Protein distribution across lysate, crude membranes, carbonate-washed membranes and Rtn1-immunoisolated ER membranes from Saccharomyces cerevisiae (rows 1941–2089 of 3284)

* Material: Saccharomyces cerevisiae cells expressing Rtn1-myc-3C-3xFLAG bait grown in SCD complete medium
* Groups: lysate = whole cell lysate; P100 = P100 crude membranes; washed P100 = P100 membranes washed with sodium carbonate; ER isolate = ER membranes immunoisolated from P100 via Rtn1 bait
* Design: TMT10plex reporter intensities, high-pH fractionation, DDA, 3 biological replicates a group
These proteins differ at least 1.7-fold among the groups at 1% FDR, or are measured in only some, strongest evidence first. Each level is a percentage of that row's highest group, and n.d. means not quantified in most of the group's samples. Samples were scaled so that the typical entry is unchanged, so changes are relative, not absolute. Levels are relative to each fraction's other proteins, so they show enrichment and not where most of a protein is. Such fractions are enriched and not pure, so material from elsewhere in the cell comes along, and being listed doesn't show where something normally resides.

gene	lysate	P100	washed P100	ER isolate
HEM25	28	36	77	100
TMA22	100	91	33	27
NGL2	85	100	80	21
AAH1	100	17	17	10
DAP1	54	29	33	100
CMC2	100	96	30	34
RPS15	63	100	68	26
TOM40	26	43	100	72
GDB1	100	28	27	47
MSE1	63	100	45	9
RMD9	100	44	34	20
GCN5	80	100	33	30
FPK1	36	61	73	100
YEH1	26	25	49	100
RIM2	31	43	100	93
FRE1	26	49	83	100
CAF4	35	47	100	87
SAM37	34	50	42	100
YNR040W	31	43	100	79
DST1	91	100	24	23
TAF12	84	100	34	50
YHL017W	25	57	100	68
MYO3	29	54	73	100
SLI15	34	51	31	100
PPH3	100	42	52	23
TRM44	100	45	49	32
RBA50	100	39	27	24
SET2	68	100	32	48
YKT6	32	48	93	100
YDR239C	63	100	29	61
MED6	100	85	25	14
YML131W	100	59	28	27
FOL2	100	63	48	34
YMR196W	100	31	39	33
LMO1	30	62	78	100
OM14	28	44	100	98
RAD1	45	93	100	14
NUP170	33	54	82	100
BUR2	59	100	31	14
RPS1A	53	100	100	15
VPS17	66	100	37	26
TIM18	32	46	100	74
BSP1	62	100	27	77
URH1	100	27	21	25
UBC9	100	68	20	28
SPT6	100	33	46	35
GCN2	36	80	100	73
BAR1	95	28	40	100
RPS29B	59	100	30	13
PIC2	29	46	100	93
RPS20	60	100	29	21
MEC1	31	55	100	57
IMP3	56	100	35	83
HTZ1	41	71	100	25
INP53	49	100	26	32
ATG42	55	52	29	100
UME1	100	69	33	43
HRB1	100	55	22	25
YMR295C	31	69	67	100
HTA1	66	72	100	15
RPL4A	34	75	100	27
LSB6	32	52	100	79
OMA1	33	50	100	66
MTR3	100	87	24	26
COQ4	30	55	100	81
SDH4	27	48	100	77
TOD6	74	100	52	21
RPL8B	54	100	25	17
RPS4A	44	74	100	24
TFG2	100	75	28	50
RPC31	100	51	24	23
PFK1	100	63	32	32
CAC2	100	56	35	21
ECM16	57	100	29	66
FUS3	54	65	100	27
PLP2	100	26	28	25
UBP15	100	74	38	29
HPC2	79	100	28	48
SGV1	62	100	75	34
MIC27	32	41	100	83
RRP14	35	74	94	100
SEC14	100	68	28	49
KGD2	55	100	20	18
EIS1	68	100	34	97
ABZ1	100	29	35	36
ABF1	100	38	37	37
RNH202	99	100	26	17
ECM32	44	80	100	29
HPT1	100	21	24	28
VNX1	31	51	100	92
TOA2	100	28	22	18
TOM20	30	37	100	76
RSM28	55	82	100	23
NMT1	84	100	63	23
IRC25	100	24	26	16
PRX1	100	55	45	27
ZTA1	57	100	21	29
RPS9B	61	100	86	21
VMA6	31	66	100	65
YBR255C-A	30	36	80	100
ATM1	36	45	100	76
PRP3	100	67	52	7
YDR222W	33	52	43	100
YIR035C	100	21	29	20
ARX1	49	100	8	30
RIF1	35	57	100	45
CLA4	57	100	71	29
CYC8	100	53	73	31
SRO7	45	100	45	18
FAA3	33	67	63	100
CYC1	48	100	28	29
THI20	100	17	20	21
TPK2	38	57	100	21
ALF1	72	59	100	30
MIC10	31	53	100	84
CBP6	32	45	83	100
NIF3	100	26	32	29
MHT1	100	25	28	44
RRP17	47	81	36	100
AIM3	61	100	25	80
BZZ1	34	71	30	100
DIG1	92	100	33	62
UTR1	96	100	38	26
RNH70	100	52	42	32
YLH47	33	52	100	95
TGL5	29	35	68	100
MSL5	99	100	30	35
FZO1	38	49	99	100
TUB2	100	27	41	44
SCW10	100	47	84	26
SIR2	35	77	66	100
SNF4	100	31	27	24
GAS3	33	47	95	100
ATP23	34	42	91	100
RPL34B	44	100	82	19
GAD1	100	32	26	29
NUG1	38	81	100	75
GGA2	74	100	36	27
CTI6	100	54	32	25
RPS1B	55	100	92	19
PCF11	86	100	64	35
DAD3	100	42	21	27
NAM7	100	98	56	24
LRS4	60	100	23	89
NCA2	36	53	100	86
SDH5	100	33	21	35
AIM23	50	100	22	15
YBR197C	40	47	34	100
MTC5	28	57	100	99